== Mouse bone marrow-derived macrophage proteome after LPS with or without dexamethasone ==

Macrophages were grown from C57BL/6J mouse bone marrow with M-CSF and then left untreated, stimulated for 24 hours with bacterial lipopolysaccharide (LPS), or stimulated with LPS plus the synthetic glucocorticoid dexamethasone. LPS activates TLR4 signalling, which drives inflammatory genes and, through autocrine interferon-β, a large set of interferon-stimulated antimicrobial genes. Dexamethasone acts through the glucocorticoid receptor, switching on its own target genes and repressing many inflammatory ones. Whole-cell protein levels were estimated by label-free DIA mass spectrometry and scaled to cellular concentrations using histone content.

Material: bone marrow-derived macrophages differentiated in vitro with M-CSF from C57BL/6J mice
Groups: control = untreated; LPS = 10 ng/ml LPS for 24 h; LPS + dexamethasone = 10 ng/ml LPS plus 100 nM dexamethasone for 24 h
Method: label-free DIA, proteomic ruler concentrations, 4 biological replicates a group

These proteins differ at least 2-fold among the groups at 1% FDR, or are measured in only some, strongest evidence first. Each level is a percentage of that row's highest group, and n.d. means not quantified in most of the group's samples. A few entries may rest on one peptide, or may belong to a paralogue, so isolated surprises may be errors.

gene	protein	control	LPS	LPS + dexamethasone
Saa3	Serum amyloid A-3 protein	<1	29	100
Ptges	Prostaglandin E synthase	2	100	77
Rsad2	S-adenosylmethionine-dependent nucleotide dehydratase RSAD2	2	100	13
Gbp5	Guanylate-binding protein 5	5	100	54
Fkbp5	Peptidyl-prolyl cis-trans isomerase FKBP5	10	9	100
Acod1	Cis-aconitate decarboxylase	4	100	47
Ccl5	C-C motif chemokine 5	1	100	36
Il4r	Interleukin-4 receptor subunit alpha	4	65	100
Cd40	Tumor necrosis factor receptor superfamily member 5	13	100	54
Hp	Haptoglobin	n.d.	2	100
Cd69	Early activation antigen CD69	1	100	17
Gch1	GTP cyclohydrolase 1	7	100	42
Cd274	Programmed cell death 1 ligand 1	11	100	44
Ms4a4c	MS4A4C protein	8	100	84
Lcn2	Neutrophil gelatinase-associated lipocalin	n.d.	6	100
H2-Q7	H-2 class I histocompatibility antigen, Q7 alpha chain	8	100	86
Bst2	Bone marrow stromal antigen 2	14	100	35
Upp1	Uridine phosphorylase 1	6	100	22
Ccnd1	G1/S-specific cyclin-D1	100	2	n.d.
Phf11a	PHD finger protein 11A	9	100	37
Fcgr2b	Fc receptor, IgG, low affinity IIb	10	78	100
Pdcd4	Programmed cell death protein 4	30	4	100
Ifi44	Interferon-induced protein 44	3	100	16
Naip7	Baculoviral IAP repeat-containing protein 1g	100	68	3
Mt2	Metallothionein-2	15	12	100
Isg20	Interferon-stimulated gene 20 kDa protein	12	100	43
Ms4a4a	Membrane-spanning 4-domains, subfamily A, member 4A	13	69	100
Mt1	Metallothionein-1	25	16	100
Sqstm1	Sequestosome-1	42	100	18
Ms4a6d	Membrane-spanning 4-domains subfamily A member 6D	16	83	100
Sult1a1	Sulfotransferase 1A1	24	8	100
Tgtp2/Tgtp1	T-cell-specific guanine nucleotide triphosphate-binding protein 2	13	100	27
Clec7a	C-type lectin domain family 7 member A	100	30	14
Herc6	E3 ISG15--protein ligase Herc6	11	100	47
Fcgr4	Low affinity immunoglobulin gamma Fc region receptor III-A	22	93	100
Il1rn	Interleukin-1	12	100	18
Jdp2	Jun dimerization protein 2	n.d.	13	100
Rapgef5	Rap guanine nucleotide exchange factor 5	100	84	12
Cxcl10	C-X-C motif chemokine 10	7	100	66
Phf11b	PHD finger protein 11B	11	100	34
Plaat3	Phospholipase A and acyltransferase 3	18	100	36
Lpl	Lipoprotein lipase	100	20	37
Cd38	ADP-ribosyl cyclase/cyclic ADP-ribose hydrolase 1	15	67	100
Oasl1	2'-5'-oligoadenylate synthase-like protein 1	15	100	49
Nmes1	Normal mucosa of esophagus-specific gene 1 protein	13	100	40
Ifit1bl1	Interferon-induced protein with tetratricpeptide repeats 1B-like 1	15	100	39
Susd2	Sushi domain-containing protein 2	5	12	100
Cebpa	CCAAT/enhancer-binding protein alpha	100	16	54
Gbp3	Guanylate-binding protein 3	21	100	61
Iigp1	Interferon-inducible GTPase 1	12	100	34
Clec4e	C-type lectin domain family 4 member E	12	100	61
Traf1	TNF receptor-associated factor 1	15	100	55
Mmp14	Matrix metalloproteinase-14	8	100	46
Acsl1	Long-chain-fatty-acid--CoA ligase 1	26	100	48
Cd300ld3	CMRF35-like molecule 3	100	72	26
Marcksl1	MARCKS-related protein	25	100	78
Ptgs2	Prostaglandin G/H synthase 2	18	100	16
Fgr	Tyrosine-protein kinase Fgr	18	25	100
Glul	Glutamine synthetase	39	22	100
Cd5l	CD5 antigen-like	100	17	17
Rnf149	E3 ubiquitin-protein ligase RNF149	29	100	93
Trafd1	TRAF-type zinc finger domain-containing protein 1	29	100	46
Gbp7	Guanylate-binding protein 7	26	100	67
Pla2g7	Platelet-activating factor acetylhydrolase	15	36	100
Nos2	Nitric oxide synthase, inducible	8	100	22
Ms4a6c	Membrane-spanning 4-domains subfamily A member 6C	11	100	93
Epsti1	Epithelial-stromal interaction protein 1	22	100	35
Acp5	Tartrate-resistant acid phosphatase type 5	23	30	100
Nlrc5	Protein NLRC5	10	100	61
Slfn8	Schlafen family member 8	18	100	58
Nrp1	Neuropilin-1	100	26	49
Ass1	Argininosuccinate synthase	21	100	52
Mocs1	Molybdenum cofactor biosynthesis protein 1	25	43	100
Ifit1	Antiviral innate immune response effector IFIT1	27	100	58
Q8WUR0	Protein C19orf12 homolog	24	100	58
Mertk	Tyrosine-protein kinase Mer	20	27	100
Lipa	Lysosomal acid lipase/cholesteryl ester hydrolase	100	27	29
Slfn9	Schlafen family member 9	38	100	12
Ms4a6b	Membrane-spanning 4-domains subfamily A member 6B	16	80	100
Il18bp	Interleukin-18-binding protein	16	100	44
Cd36	Platelet glycoprotein 4	100	30	23
Arhgef9	Collybistin	22	89	100
H2-T24	Histocompatibility 2, T region locus 24	23	100	65
Irgm2	Immunity-related GTPase family M protein 2	23	100	56
Gpr84	G-protein coupled receptor 84	20	100	73
Zfand2a	AN1-type zinc finger protein 2A	100	40	17
Ly6e	Lymphocyte antigen 6E	24	81	100
Gbp6	Guanylate-binding protein 6	27	100	58
Sod2	Superoxide dismutase [Mn], mitochondrial	35	100	83
Icam1	Intercellular adhesion molecule 1	34	100	77
Igf1	Insulin-like growth factor I	100	27	23
Cmpk2	UMP-CMP kinase 2, mitochondrial	20	100	46
Cp	Ceruloplasmin	15	60	100
Ppp1r12b	Protein phosphatase 1 regulatory subunit 12B	17	33	100
Znf800	Zinc finger protein 800	32	100	87
Slc31a1	High affinity copper uptake protein 1	34	71	100
Slc28a2	Sodium/nucleoside cotransporter 2	31	100	99
Serinc3	Serine incorporator 3	34	34	100
Ifi47	GTP-binding protein	28	100	40
Trappc13	Trafficking protein particle complex subunit 13	100	33	35
Pnpla2	Patatin-like phospholipase domain-containing protein 2	46	25	100
Gdap2	Ganglioside-induced differentiation-associated protein 2	41	37	100
Hck	Tyrosine-protein kinase HCK	40	100	82
Icoslg	ICOS ligand	21	77	100
Daxx	Death domain-associated protein 6	35	100	51
Lcp2	Lymphocyte cytosolic protein 2	34	100	93
Gm4951	Interferon-gamma-inducible GTPase Ifgga2 protein	16	100	59
Hic2	Hypermethylated in cancer 2 protein	39	32	100
Cd93	Complement component C1q receptor	100	33	74
Slfn5	Schlafen family member 5	35	100	68
Usp35	Ubiquitin-specific peptidase 35	23	100	19
Slfn1	Schlafen family member 1	18	100	73
Trem2	Triggering receptor expressed on myeloid cells 2	100	25	29
Rcsd1	CapZ-interacting protein	35	61	100
Ifih1	Interferon-induced helicase C domain-containing protein 1	36	100	66
Src	Proto-oncogene tyrosine-protein kinase Src	42	100	91
Isg15	Ubiquitin-like protein ISG15	28	100	58
Slamf7	SLAM family member 7	31	100	28
Ube2l6	Ubiquitin/ISG15-conjugating enzyme E2 L6	29	100	52
Htra1	Serine protease HTRA1	38	19	100
Dhrs3	Short-chain dehydrogenase/reductase 3	100	34	33
H2-Q4	Histocompatibility 2, Q region locus 4	17	100	40
Dck	Deoxycytidine kinase	30	100	57
Slc31a2	Protein SLC31A2	28	78	100
Klhl6	Kelch-like protein 6	26	n.d.	100
Ifitm2	Interferon-induced transmembrane protein 2	35	100	71
Sirpb1c	Signal-regulatory protein beta 1C	44	100	28
Ifitm3	Interferon-induced transmembrane protein 3	40	100	70
Apbb2	Amyloid beta precursor protein binding family B member 2	100	34	44
Tns1	Tensin 1	35	21	100
Phf11	PHD finger protein 11	28	100	53
Ca13	Carbonic anhydrase 13	38	100	56
Trim30d	Tripartite motif-containing 30D	38	100	62
Cebpb	CCAAT/enhancer-binding protein beta	37	100	89
Samsn1	SAM domain-containing protein SAMSN-1	17	93	100
H2-K1	H-2 class I histocompatibility antigen, K-B alpha chain	44	100	84
Oasl2	2'-5'-oligoadenylate synthase-like protein 2	32	100	73
Il2rg	Cytokine receptor common subunit gamma	25	100	58
Usp18	Ubl carboxyl-terminal hydrolase 18	24	100	44
Sh2b2	SH2B adapter protein 2	32	100	77
Tapbp	Tapasin	44	100	70
Bst1	ADP-ribosyl cyclase/cyclic ADP-ribose hydrolase	32	65	100
B4galt6	Beta-1,4-galactosyltransferase 6	100	81	37
H2-T23	H-2 class I histocompatibility antigen, D-37 alpha chain	38	100	78
Ctnnd2/Pkp4	Catenin delta-2	100	76	28
9930111J21Rik1	RIKEN cDNA 9930111J21 gene 1	41	100	59
Adam9	Disintegrin and metalloproteinase domain-containing protein 9	44	56	100
Helz2	3'-5' exoribonuclease HELZ2	41	100	77
Ifit3	Interferon-induced protein with tetratricopeptide repeats 3	27	100	49
Rdh10	Retinol dehydrogenase 10	100	50	34
Cadm1	Cell adhesion molecule 1	100	22	34
Cat	Catalase	100	45	34
Cdk18	Cyclin-dependent kinase 18	100	60	42
Xaf1	XIAP-associated factor 1	32	100	62
Pld3	5'-3' exonuclease PLD3	100	49	51
Dtx3l	E3 ubiquitin-protein ligase DTX3L	44	100	42
Nfkb2	Nuclear factor NF-kappa-B p100 subunit	46	100	73
Igtp	Immunity-related GTPase family M protein 3	34	100	59
Zbp1	Z-DNA-binding protein 1	37	100	80
Ifit2	Ifit2 protein	28	100	48
Trim30a	Tripartite motif-containing protein 30A	29	100	63
Il18	Interleukin-18	35	100	56
Fmnl3	Formin-like protein 3	44	39	100
Lrp1	Prolow-density lipoprotein receptor-related protein 1	100	47	77
Trex1	Three-prime repair exonuclease 1	40	100	66
Fndc3a	Fibronectin type-III domain-containing protein 3A	41	100	61
Plxdc1	Plexin domain-containing protein 1	100	44	38
Tap1	Antigen peptide transporter 1	49	100	67
Deptor	DEP domain-containing mTOR-interacting protein	71	36	100
Tnfrsf1b	Tumor necrosis factor receptor superfamily member 1B	42	100	44
Zup1	Zinc finger-containing ubiquitin peptidase 1	30	100	41
Stat1	Signal transducer and activator of transcription	46	100	66
Slc15a3	Solute carrier family 15 member 3	25	100	35
C5ar1	C5a anaphylatoxin chemotactic receptor 1	100	42	68
Neurl3	E3 ubiquitin-protein ligase NEURL3	94	100	38
Gda	Guanine deaminase	35	43	100
Plg	Plasminogen	100	30	42
Ifit3b	Interferon-induced protein with tetratricopeptide repeats 3B	25	100	44
Rin3	Ras and Rab interactor 3	42	41	100
Clec2d	C-type lectin domain family 2 member D	48	100	44
Tent5a	Terminal nucleotidyltransferase 5A	25	100	88
B430306N03Rik	RIKEN cDNA B430306N03 gene	92	100	36
Ldlrap1	Low density lipoprotein receptor adapter protein 1	100	59	48
Pdgfb	Platelet-derived growth factor subunit B	100	30	29
Tbc1d9	TBC1 domain family member 9	74	100	32
Ikbke	Inhibitor of nuclear factor kappa-B kinase subunit epsilon	49	100	72
Bag3	BAG family molecular chaperone regulator 3	100	68	44
Nt5c3a	Cytosolic 5'-nucleotidase 3A	43	100	79
Slc1a5	Amino acid transporter	100	41	66
Tor3a	Torsin-3A	43	100	70
Cd72	B-cell differentiation antigen CD72	68	100	40
Plin2	Perilipin-2	100	36	51
Slc2a6	Solute carrier family 2, facilitated glucose transporter member 6	41	100	79
Srxn1	Sulfiredoxin-1	100	75	46
Slfn2	Schlafen family member 2	41	100	87
Stat2	Signal transducer and activator of transcription	44	100	68
Lgals9	Galectin-9	36	100	60
Apobec3	DNA dC->dU-editing enzyme APOBEC-3	44	82	100
Nrp2	Neuropilin-2	80	100	40
Enpp4	Bis(5'-adenosyl)-triphosphatase enpp4	42	100	77
Optn	Optineurin	100	84	42
B2m	Beta-2-microglobulin	36	100	77
Tfrc	Transferrin receptor protein 1	100	47	53
Ncam1	Neural cell adhesion molecule 1	45	100	80
Sp140	Sp140 nuclear body protein	36	100	79
Nectin4	Nectin-4	43	100	59
N4bp1	NEDD4-binding protein 1	41	98	100
Pnp2	Purine nucleoside phosphorylase	42	100	78
Pag1	Phosphoprotein associated with glycosphingolipid-enriched microdomains 1	41	50	100
Dusp28	Dual specificity phosphatase 28	43	100	66
Cd9	CD9 antigen	100	32	38
Rbm43	RNA-binding protein 43	43	100	66
Cd300lf	CMRF35-like molecule 1	43	48	100
Pstpip2	Proline-serine-threonine phosphatase-interacting protein 2	36	53	100
Gabarapl2	Gamma-aminobutyric acid receptor-associated protein-like 2	74	100	45
Blnk	B-cell linker protein	100	96	49
Kctd12	BTB/POZ domain-containing protein KCTD12	50	100	60
Filip1l	Filamin A-interacting protein 1-like	37	69	100
Mtss1	Protein MTSS 1	100	52	41
Hspa1b	Heat shock 70 kDa protein 1B	46	100	73
Nlrp3	NACHT, LRR and PYD domains-containing protein 3	39	100	91
Slc39a10	Zinc transporter ZIP10	100	43	44
Slc29a1	Equilibrative nucleoside transporter 1	60	42	100
Fas	Tumor necrosis factor receptor superfamily member 6	45	93	100
Fgd3	FYVE, RhoGEF and PH domain-containing protein 3	53	49	100
Orai2	Protein orai-2	36	100	62
Malt1	Mucosa-associated lymphoid tissue lymphoma translocation protein 1 homolog	32	100	68
Jak2	Tyrosine-protein kinase JAK2	35	100	79
Cd14	Monocyte differentiation antigen CD14	46	80	100
Tlr2	Toll-like receptor 2	42	80	100
Pilra	Paired immunoglobulin-like type 2 receptor alpha	41	100	75
Relb	Transcription factor RelB	46	100	68
Pirb	Paired immunoglobulin-like receptor B	40	76	100
Ifngr1	Interferon gamma receptor 1	71	43	100
Lacc1	Purine nucleoside phosphorylase LACC1	46	100	74
Itgb5	Integrin beta-5	100	42	61
Plekhn1	Probable pleckstrin homology domain-containing family N member 1	35	100	34
Tnfsf13	Tumor necrosis factor ligand superfamily member 13	100	38	75
Clec4a1	C-type lectin domain family 4, member a1	39	100	73
Ifi35	Interferon-induced 35 kDa protein homolog	45	100	65
Rnf128	E3 ubiquitin-protein ligase RNF128	100	62	40
Galnt1	Polypeptide N-acetylgalactosaminyltransferase 1	48	52	100
Col18a1	Collagen alpha-1(XVIII) chain	99	43	100
Cdk14	Cyclin-dependent kinase 14	100	64	48
Gbp2	Guanylate-binding protein 2	35	100	52
Itgal	Integrin alpha-L	34	100	73
Cd300a	CMRF35-like molecule 8	100	56	46
Fam241a	Uncharacterized protein FAM241A	49	100	67
Fth1	Ferritin heavy chain	44	100	59
Fam234a	Protein FAM234A	100	61	48
Cdk4	Cyclin-dependent kinase 4	100	48	40
Acvrl1	Activin receptor type-1-like	79	100	45
Fcgr3	Low affinity immunoglobulin gamma Fc region receptor III	46	78	100
Itga6	Integrin alpha-6	100	48	53
Ccrl2	C-C chemokine receptor-like 2	n.d.	100	49
Tnfrsf14	Tumor necrosis factor receptor superfamily member 14	43	100	77
Mthfr	Methylenetetrahydrofolate reductase (NADPH)	46	100	70
Ucp2	Dicarboxylate carrier UCP2	62	40	100
Itgav	Integrin alpha-V	100	42	52
Pnp	Purine nucleoside phosphorylase	49	100	78
Mef2a	Myocyte-specific enhancer factor 2A	100	36	66
Klhdc10	Kelch domain-containing protein 10	44	100	79
Coa5	Cytochrome c oxidase assembly factor 5	40	100	41
Antxr2	Anthrax toxin receptor 2	100	46	63
Klf13	Krueppel-like factor 13	49	56	100
Tle3	Transducin-like enhancer protein 3	46	81	100
Naa80	N-alpha-acetyltransferase 80	82	100	38
Ecm1	Extracellular matrix protein 1	64	41	100
Kiaa0513	Uncharacterized protein KIAA0513	100	45	68
Phyhd1	Phytanoyl-CoA dioxygenase domain-containing protein 1	47	65	100
Nek6	Serine/threonine-protein kinase Nek6	100	75	41
Pdlim4	PDZ and LIM domain protein 4	100	72	46
Gm14548	Predicted gene 14548	44	74	100
Tmcc3	Transmembrane and coiled-coil domain protein 3	41	100	52
Cd300lb	CMRF35-like molecule 7	100	58	47
Oas1a	2'-5'-oligoadenylate synthase 1A	45	100	72
Atad2	ATPase family AAA domain-containing protein 2	100	47	79
Junb	Transcription factor JunB	50	100	53
Fam20c	Extracellular serine/threonine protein kinase FAM20C	100	87	48
Kyat1	Kynurenine--oxoglutarate transaminase 1	48	47	100
Pald1	Paladin	100	50	48
Fabp4	Fatty acid-binding protein, adipocyte	66	46	100
Nadk	NAD kinase	50	100	77
Tnip1	TNFAIP3-interacting protein 1	77	100	43
Ociad2	OCIA domain-containing protein 2	100	64	45
Dpep2	Dipeptidase 2	64	46	100
Znf281	Zinc finger protein 281	50	100	75
Ddx60	DExD/H box helicase 60	48	100	68
Abhd17b	Alpha/beta hydrolase domain-containing protein 17B	49	52	100
Cd302	CD302 antigen	48	89	100
Cntrl	Centriolin	45	66	100
Irf9	Interferon regulatory factor 9	46	100	80
Psap	Prosaposin	100	47	63

Interferon-stimulated proteins such as RSAD2, IFI44, ISG20, BST2 and CCL5 peak with LPS alone and are much lower when dexamethasone is added, fitting glucocorticoid suppression of the type I interferon loop. Classic glucocorticoid-receptor targets, including FKBP5, metallothioneins 1 and 2 and the IL-4 receptor, peak in the combined treatment. SAA3, lipocalin-2 and haptoglobin are highest with LPS plus dexamethasone, reflecting known cooperation between the two signals on acute-phase genes; lipocalin-2 and haptoglobin were not detected in untreated cells.